== Proteome of human OCI-Ly18 diffuse large B cell lymphoma cells treated with a DOT1L or an EZH2 inhibitor ==

OCI-Ly18 is a germinal-centre-type diffuse large B cell lymphoma line. Its cells were treated with vehicle (DMSO), a DOT1L inhibitor or an EZH2 inhibitor. DOT1L methylates histone H3 at lysine 79, which is associated with active transcription. EZH2 is the catalytic subunit of Polycomb repressive complex 2, which silences its target genes through H3 lysine 27 trimethylation, so blocking it tends to switch those genes back on.

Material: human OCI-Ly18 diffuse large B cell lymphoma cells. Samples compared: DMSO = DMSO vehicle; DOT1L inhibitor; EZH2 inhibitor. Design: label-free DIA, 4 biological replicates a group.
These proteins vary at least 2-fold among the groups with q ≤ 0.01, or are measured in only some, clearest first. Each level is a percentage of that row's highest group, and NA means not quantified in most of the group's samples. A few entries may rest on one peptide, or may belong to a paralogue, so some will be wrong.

ANXA6 (Annexin A6): DMSO = 14, DOT1L inhibitor = 36, EZH2 inhibitor = 100; HSPB1 (Heat shock protein beta-1): DMSO = 18, DOT1L inhibitor = 32, EZH2 inhibitor = 100; SLC4A11 (Solute carrier family 4 member 11): DMSO = 100, DOT1L inhibitor = NA, EZH2 inhibitor = 4; ISG20 (Interferon-stimulated gene 20 kDa protein): DMSO = 78, DOT1L inhibitor = 100, EZH2 inhibitor = 26; TNFRSF17 (Tumor necrosis factor receptor superfamily member 17): DMSO = 22, DOT1L inhibitor = 15, EZH2 inhibitor = 100; TESC (Calcineurin B homologous protein 3): DMSO = 14, DOT1L inhibitor = 29, EZH2 inhibitor = 100; COTL1 (Coactosin-like protein): DMSO = 28, DOT1L inhibitor = 34, EZH2 inhibitor = 100; ACSS1 (Acetyl-coenzyme A synthetase 2-like, mitochondrial): DMSO = 71, DOT1L inhibitor = 100, EZH2 inhibitor = 31; GBP1 (Guanylate-binding protein 1): DMSO = 77, DOT1L inhibitor = 100, EZH2 inhibitor = 32; ITM2C (Integral membrane protein 2C): DMSO = 31, DOT1L inhibitor = 39, EZH2 inhibitor = 100; PLD4 (5'-3' exonuclease PLD4): DMSO = 21, DOT1L inhibitor = 100, EZH2 inhibitor = 42; OSBPL5 (Oxysterol-binding protein-related protein 5): DMSO = 22, DOT1L inhibitor = 30, EZH2 inhibitor = 100; CBS (Cystathionine beta-synthase): DMSO = 32, DOT1L inhibitor = 46, EZH2 inhibitor = 100; NBR1 (Next to BRCA1 gene 1 protein): DMSO = 38, DOT1L inhibitor = 38, EZH2 inhibitor = 100; LRIG1 (Leucine-rich repeats and immunoglobulin-like domains protein 1): DMSO = 47, DOT1L inhibitor = 34, EZH2 inhibitor = 100; ADGRE5 (Adhesion G protein-coupled receptor E5): DMSO = 18, DOT1L inhibitor = 15, EZH2 inhibitor = 100; APLP2 (Amyloid beta precursor like protein 2): DMSO = 46, DOT1L inhibitor = 38, EZH2 inhibitor = 100; C4A/C4B (Complement C4-A): DMSO = 41, DOT1L inhibitor = 47, EZH2 inhibitor = 100; FAM3C (Protein FAM3C): DMSO = 98, DOT1L inhibitor = 100, EZH2 inhibitor = 44; AEBP1/CPXM2 (Adipocyte enhancer-binding protein 1): DMSO = 35, DOT1L inhibitor = 56, EZH2 inhibitor = 100; ADGRG1 (Adhesion G-protein coupled receptor G1): DMSO = 19, DOT1L inhibitor = 55, EZH2 inhibitor = 100; SEPTIN8 (Septin-8): DMSO = 45, DOT1L inhibitor = 59, EZH2 inhibitor = 100; ABCG1 (ATP-binding cassette sub-family G member 1): DMSO = 32, DOT1L inhibitor = 46, EZH2 inhibitor = 100; SYNGR2 (Synaptogyrin-2): DMSO = 37, DOT1L inhibitor = 38, EZH2 inhibitor = 100; ABHD14A (Protein ABHD14A): DMSO = 22, DOT1L inhibitor = 41, EZH2 inhibitor = 100; STAT5A/STAT5B (Signal transducer and activator of transcription 5A): DMSO = 68, DOT1L inhibitor = 49, EZH2 inhibitor = 100.
PSAP (Prosaposin): DMSO = 33, DOT1L inhibitor = 35, EZH2 inhibitor = 100; MPP1 (55 kDa erythrocyte membrane protein): DMSO = 41, DOT1L inhibitor = 46, EZH2 inhibitor = 100; PLXND1 (Plexin-D1): DMSO = 26, DOT1L inhibitor = 48, EZH2 inhibitor = 100; IGSF3 (Immunoglobulin superfamily member 3): DMSO = 19, DOT1L inhibitor = 73, EZH2 inhibitor = 100; VAT1L (Synaptic vesicle membrane protein VAT-1 homolog-like): DMSO = 49, DOT1L inhibitor = 49, EZH2 inhibitor = 100; B4GALT6 (Beta-1,4-galactosyltransferase 6): DMSO = 40, DOT1L inhibitor = 27, EZH2 inhibitor = 100; DAPL1 (Death-associated protein-like 1): DMSO = 44, DOT1L inhibitor = 100, EZH2 inhibitor = 26; PDK3 ([Pyruvate dehydrogenase (acetyl-transferring)] kinase isozyme 3, mitochondrial): DMSO = 88, DOT1L inhibitor = 19, EZH2 inhibitor = 100; STOM (Stomatin): DMSO = 44, DOT1L inhibitor = 49, EZH2 inhibitor = 100; ALDH4A1 (Delta-1-pyrroline-5-carboxylate dehydrogenase, mitochondrial): DMSO = 35, DOT1L inhibitor = 48, EZH2 inhibitor = 100; ABCA1 (Phospholipid-transporting ATPase ABCA1): DMSO = 46, DOT1L inhibitor = 44, EZH2 inhibitor = 100; ECE1 (Endothelin-converting enzyme 1): DMSO = 100, DOT1L inhibitor = 87, EZH2 inhibitor = 19; IFITM2/IFITM1/IFITM3 (Interferon-induced transmembrane protein 2): DMSO = 27, DOT1L inhibitor = 59, EZH2 inhibitor = 100; BAIAP2L1 (BAR/IMD domain-containing adapter protein 2-like 1): DMSO = 32, DOT1L inhibitor = 16, EZH2 inhibitor = 100; MCRIP2 (MAPK regulated corepressor interacting protein 2): DMSO = 37, DOT1L inhibitor = 44, EZH2 inhibitor = 100; MYLK (Myosin light chain kinase, smooth muscle): DMSO = 47, DOT1L inhibitor = 82, EZH2 inhibitor = 100; NXPH4 (Neurexophilin-4): DMSO = 33, DOT1L inhibitor = 53, EZH2 inhibitor = 100; MYL4 (Myosin light chain 4): DMSO = 100, DOT1L inhibitor = 81, EZH2 inhibitor = 39; SP140 (Nuclear body protein SP140): DMSO = 100, DOT1L inhibitor = 98, EZH2 inhibitor = 43; IGF2BP2 (Insulin-like growth factor 2 mRNA-binding protein 2): DMSO = 37, DOT1L inhibitor = 34, EZH2 inhibitor = 100; COLEC12 (Collectin-12): DMSO = 25, DOT1L inhibitor = 53, EZH2 inhibitor = 100; CDIP1 (Cell death-inducing p53-target protein 1): DMSO = 59, DOT1L inhibitor = 31, EZH2 inhibitor = 100; MAP2 (Microtubule-associated protein 2): DMSO = 55, DOT1L inhibitor = 100, EZH2 inhibitor = 49; IRF4 (Interferon regulatory factor 4): DMSO = 66, DOT1L inhibitor = 48, EZH2 inhibitor = 100; SORL1 (Sortilin-related receptor): DMSO = 47, DOT1L inhibitor = 46, EZH2 inhibitor = 100; KCNA3/KCNA2/KCNA1 (Potassium voltage-gated channel subfamily A member 3): DMSO = 40, DOT1L inhibitor = 61, EZH2 inhibitor = 100.
TNFRSF21 (Tumor necrosis factor receptor superfamily member 21): DMSO = 51, DOT1L inhibitor = 43, EZH2 inhibitor = 100; NDRG4 (Protein NDRG4): DMSO = 43, DOT1L inhibitor = 61, EZH2 inhibitor = 100; SLC16A3 (Monocarboxylate transporter 4): DMSO = 38, DOT1L inhibitor = 47, EZH2 inhibitor = 100; NLGN1/NLGN4X/NLGN2 (Neuroligin-1): DMSO = 41, DOT1L inhibitor = 45, EZH2 inhibitor = 100; UBE2J1 (Ubiquitin-conjugating enzyme E2 J1): DMSO = 100, DOT1L inhibitor = 73, EZH2 inhibitor = 47; DPP7 (Dipeptidyl peptidase 2): DMSO = 44, DOT1L inhibitor = 61, EZH2 inhibitor = 100; JAM3 (Junctional adhesion molecule C): DMSO = 38, DOT1L inhibitor = 46, EZH2 inhibitor = 100; LIMA1/LIMD2 (LIM domain and actin-binding protein 1): DMSO = 100, DOT1L inhibitor = 65, EZH2 inhibitor = 37; FARP1 (FERM, ARHGEF and pleckstrin domain-containing protein 1): DMSO = 43, DOT1L inhibitor = 60, EZH2 inhibitor = 100; ARF1 (ADP-ribosylation factor 1): DMSO = 40, DOT1L inhibitor = 44, EZH2 inhibitor = 100; PODXL (Podocalyxin): DMSO = 47, DOT1L inhibitor = 53, EZH2 inhibitor = 100; AICDA (Single-stranded DNA cytosine deaminase): DMSO = 100, DOT1L inhibitor = 64, EZH2 inhibitor = 35; ACVR1B (Activin receptor type-1B): DMSO = 45, DOT1L inhibitor = 44, EZH2 inhibitor = 100; CD44 (CD44 antigen): DMSO = 39, DOT1L inhibitor = 97, EZH2 inhibitor = 100; TMEM248 (Transmembrane protein 248): DMSO = 38, DOT1L inhibitor = 42, EZH2 inhibitor = 100; TP53I11 (Tumor protein p53-inducible protein 11): DMSO = 41, DOT1L inhibitor = 85, EZH2 inhibitor = 100; PREX1 (Phosphatidylinositol 3,4,5-trisphosphate-dependent Rac exchanger 1 protein): DMSO = 30, DOT1L inhibitor = 37, EZH2 inhibitor = 100; USP34 (Ubiquitin carboxyl-terminal hydrolase 34): DMSO = 100, DOT1L inhibitor = 41, EZH2 inhibitor = 29; IL7R (Interleukin-7 receptor subunit alpha): DMSO = 50, DOT1L inhibitor = 66, EZH2 inhibitor = 100; GRAP/GRAPL (GRB2-related adapter protein): DMSO = 100, DOT1L inhibitor = 88, EZH2 inhibitor = 48; ZFP92 (Zinc finger protein 92 homolog): DMSO = NA, DOT1L inhibitor = 27, EZH2 inhibitor = 100; CORO2A (Coronin-2A): DMSO = 47, DOT1L inhibitor = 45, EZH2 inhibitor = 100; FBP1 (Fructose-1,6-bisphosphatase 1): DMSO = 65, DOT1L inhibitor = 43, EZH2 inhibitor = 100; RNF144B (E3 ubiquitin-protein ligase RNF144B): DMSO = 64, DOT1L inhibitor = 49, EZH2 inhibitor = 100; GPC4 (Glypican-4): DMSO = 40, DOT1L inhibitor = 42, EZH2 inhibitor = 100; COCH (Cochlin): DMSO = 46, DOT1L inhibitor = 46, EZH2 inhibitor = 100.
LIMD2 (LIM domain-containing protein 2): DMSO = 100, DOT1L inhibitor = 86, EZH2 inhibitor = 47; NLGN4X/NLGN2 (Neuroligin-4, X-linked): DMSO = 64, DOT1L inhibitor = 33, EZH2 inhibitor = 100; TRIM32 (E3 ubiquitin-protein ligase TRIM32): DMSO = 58, DOT1L inhibitor = 48, EZH2 inhibitor = 100; CD70 (CD70 antigen): DMSO = 100, DOT1L inhibitor = 91, EZH2 inhibitor = 49; HSPA12A (Heat shock 70 kDa protein 12A): DMSO = 39, DOT1L inhibitor = 52, EZH2 inhibitor = 100; CTSV (Cathepsin L2): DMSO = 46, DOT1L inhibitor = 63, EZH2 inhibitor = 100; ADAM19 (Disintegrin and metalloproteinase domain-containing protein 19): DMSO = 67, DOT1L inhibitor = 30, EZH2 inhibitor = 100; UAP1L1 (UDP-N-acetylhexosamine pyrophosphorylase-like protein 1): DMSO = 47, DOT1L inhibitor = 62, EZH2 inhibitor = 100; GNAQ (Guanine nucleotide-binding protein G(q) subunit alpha): DMSO = 44, DOT1L inhibitor = 32, EZH2 inhibitor = 100; MACROD1 (ADP-ribose glycohydrolase MACROD1): DMSO = 45, DOT1L inhibitor = 48, EZH2 inhibitor = 100; PTPRJ (Receptor-type tyrosine-protein phosphatase eta): DMSO = 45, DOT1L inhibitor = 62, EZH2 inhibitor = 100; EFCAB14 (EF-hand calcium-binding domain-containing protein 14): DMSO = 43, DOT1L inhibitor = 64, EZH2 inhibitor = 100; GCAT (2-amino-3-ketobutyrate coenzyme A ligase, mitochondrial): DMSO = 40, DOT1L inhibitor = 39, EZH2 inhibitor = 100; MCOLN2 (Mucolipin-2): DMSO = 47, DOT1L inhibitor = 57, EZH2 inhibitor = 100; MT-ATP6 (ATP synthase F(0) complex subunit a): DMSO = 100, DOT1L inhibitor = 75, EZH2 inhibitor = 46; ZC3H12D (Probable ribonuclease ZC3H12D): DMSO = 96, DOT1L inhibitor = 100, EZH2 inhibitor = 48; CPD (Carboxypeptidase D): DMSO = 49, DOT1L inhibitor = 54, EZH2 inhibitor = 100; RUNX1T1/CBFA2T2/CBFA2T3 (Protein CBFA2T1): DMSO = 69, DOT1L inhibitor = 48, EZH2 inhibitor = 100; PLEK (Pleckstrin): DMSO = 100, DOT1L inhibitor = 61, EZH2 inhibitor = 46; LHFPL2 (LHFPL tetraspan subfamily member 2 protein): DMSO = 45, DOT1L inhibitor = 51, EZH2 inhibitor = 100; OXNAD1 (Oxidoreductase NAD-binding domain-containing protein 1): DMSO = 62, DOT1L inhibitor = 42, EZH2 inhibitor = 100; CASP1 (Caspase-1): DMSO = 67, DOT1L inhibitor = 100, EZH2 inhibitor = 46; INPP1 (Inositol polyphosphate 1-phosphatase): DMSO = 41, DOT1L inhibitor = 69, EZH2 inhibitor = 100; NECTIN1 (Nectin-1): DMSO = 49, DOT1L inhibitor = 61, EZH2 inhibitor = 100; PTMS (Parathymosin): DMSO = 40, DOT1L inhibitor = 42, EZH2 inhibitor = 100; GAMT (Guanidinoacetate N-methyltransferase): DMSO = 43, DOT1L inhibitor = 46, EZH2 inhibitor = 100.
ELL3 (RNA polymerase II elongation factor ELL3): DMSO = 100, DOT1L inhibitor = 86, EZH2 inhibitor = 40; TXNIP (Thioredoxin-interacting protein): DMSO = 100, DOT1L inhibitor = 89, EZH2 inhibitor = 44; ITPRID2 (Protein ITPRID2): DMSO = 100, DOT1L inhibitor = 97, EZH2 inhibitor = 46; ICAM3 (Intercellular adhesion molecule 3): DMSO = 45, DOT1L inhibitor = 40, EZH2 inhibitor = 100; MAP4K2 (Mitogen-activated protein kinase kinase kinase kinase 2): DMSO = 95, DOT1L inhibitor = 100, EZH2 inhibitor = 40; MAPK13 (Mitogen-activated protein kinase 13): DMSO = 50, DOT1L inhibitor = 100, EZH2 inhibitor = 99; RELB (Transcription factor RelB): DMSO = 100, DOT1L inhibitor = 81, EZH2 inhibitor = 42; CPM (Carboxypeptidase M): DMSO = 100, DOT1L inhibitor = 65, EZH2 inhibitor = 43; EIF3M (Eukaryotic translation initiation factor 3 subunit M): DMSO = 100, DOT1L inhibitor = 80, EZH2 inhibitor = 42; CABLES1 (CDK5 and ABL1 enzyme substrate 1): DMSO = 45, DOT1L inhibitor = 92, EZH2 inhibitor = 100; FMNL2 (Formin-like protein 2): DMSO = 46, DOT1L inhibitor = 54, EZH2 inhibitor = 100; ALDH2/ALDH1A1 (Aldehyde dehydrogenase, mitochondrial): DMSO = 53, DOT1L inhibitor = 50, EZH2 inhibitor = 100; PACS2 (Phosphofurin acidic cluster sorting protein 2): DMSO = 42, DOT1L inhibitor = 49, EZH2 inhibitor = 100; IFNGR1 (Interferon gamma receptor 1): DMSO = 47, DOT1L inhibitor = 54, EZH2 inhibitor = 100; DUSP22 (Dual specificity protein phosphatase 22): DMSO = 43, DOT1L inhibitor = 56, EZH2 inhibitor = 100; SNX8 (Sorting nexin-8): DMSO = 42, DOT1L inhibitor = 55, EZH2 inhibitor = 100; XYLB (Xylulose kinase): DMSO = 48, DOT1L inhibitor = 53, EZH2 inhibitor = 100; HLA-H (Putative HLA class I histocompatibility antigen, alpha chain H): DMSO = 44, DOT1L inhibitor = 82, EZH2 inhibitor = 100; IFRD1 (Interferon-related developmental regulator 1): DMSO = 100, DOT1L inhibitor = 64, EZH2 inhibitor = 42; FBXL17 (F-box/LRR-repeat protein 17): DMSO = 40, DOT1L inhibitor = 100, EZH2 inhibitor = 57; TPRG1L (Tumor protein p63-regulated gene 1-like protein): DMSO = 50, DOT1L inhibitor = 50, EZH2 inhibitor = 100; BSPRY (B box and SPRY domain-containing protein): DMSO = 45, DOT1L inhibitor = 56, EZH2 inhibitor = 100; NCF1/NCF1C/NCF1B (Neutrophil cytosol factor 1): DMSO = 100, DOT1L inhibitor = 94, EZH2 inhibitor = 42; MBNL3 (Muscleblind-like protein 3): DMSO = 100, DOT1L inhibitor = 51, EZH2 inhibitor = 44; CNIH4 (Protein cornichon homolog 4): DMSO = 100, DOT1L inhibitor = 56, EZH2 inhibitor = 44; CYBB (NADPH oxidase 2): DMSO = 100, DOT1L inhibitor = 100, EZH2 inhibitor = 50.
BMPR1A (Bone morphogenetic protein receptor type-1A): DMSO = 50, DOT1L inhibitor = 46, EZH2 inhibitor = 100; DECR2 (Peroxisomal 2,4-dienoyl-CoA reductase [(3E)-enoyl-CoA-producing]): DMSO = 43, DOT1L inhibitor = 57, EZH2 inhibitor = 100; MFHAS1 (Malignant fibrous histiocytoma-amplified sequence 1): DMSO = 76, DOT1L inhibitor = 46, EZH2 inhibitor = 100; MCAM (Cell surface glycoprotein MUC18): DMSO = 47, DOT1L inhibitor = 53, EZH2 inhibitor = 100; KIAA1549 (UPF0606 protein KIAA1549): DMSO = 48, DOT1L inhibitor = 49, EZH2 inhibitor = 100; JOSD1 (Josephin-1): DMSO = 62, DOT1L inhibitor = 44, EZH2 inhibitor = 100; PIK3R2 (Phosphatidylinositol 3-kinase regulatory subunit beta): DMSO = 49, DOT1L inhibitor = 70, EZH2 inhibitor = 100; UBE2E2 (Ubiquitin-conjugating enzyme E2 E2): DMSO = 59, DOT1L inhibitor = 49, EZH2 inhibitor = 100; ABCD1 (ATP-binding cassette sub-family D member 1): DMSO = 49, DOT1L inhibitor = 69, EZH2 inhibitor = 100; RAB29 (Ras-related protein Rab-7L1): DMSO = 49, DOT1L inhibitor = 68, EZH2 inhibitor = 100; NEIL2 (Endonuclease 8-like 2): DMSO = 49, DOT1L inhibitor = 85, EZH2 inhibitor = 100; TMT1B (Thiol S-methyltransferase TMT1B): DMSO = NA, DOT1L inhibitor = 100, EZH2 inhibitor = 50; RAI1 (Retinoic acid-induced protein 1): DMSO = 49, DOT1L inhibitor = 58, EZH2 inhibitor = 100; RIPK3 (Receptor-interacting serine/threonine-protein kinase 3): DMSO = 72, DOT1L inhibitor = 48, EZH2 inhibitor = 100; MLLT11 (Protein AF1q): DMSO = 93, DOT1L inhibitor = 100, EZH2 inhibitor = 48; EVL (Ena/VASP-like protein): DMSO = 83, DOT1L inhibitor = 47, EZH2 inhibitor = 100; MAB21L1/MAB21L2 (Putative nucleotidyltransferase MAB21L1): DMSO = 48, DOT1L inhibitor = 81, EZH2 inhibitor = 100; UQCC1 (Ubiquinol-cytochrome c reductase complex assembly factor 1): DMSO = 48, DOT1L inhibitor = 76, EZH2 inhibitor = 100; GNE (Bifunctional UDP-N-acetylglucosamine 2-epimerase/N-acetylmannosamine kinase): DMSO = 100, DOT1L inhibitor = 79, EZH2 inhibitor = 50; PLEKHA1 (Pleckstrin homology domain-containing family A member 1): DMSO = 50, DOT1L inhibitor = 100, EZH2 inhibitor = 51.

Most of the varying proteins are highest under EZH2 inhibition. These include the plasma cell receptor BCMA (TNFRSF17) and a range of membrane and lysosomal proteins such as annexin A6, prosaposin and podocalyxin, which fits derepression of Polycomb targets and a shift away from germinal-centre identity. Interferon-stimulated proteins ISG20 and GBP1 peak instead with the DOT1L inhibitor, while RELB and NCF1 are lowest under EZH2 inhibition.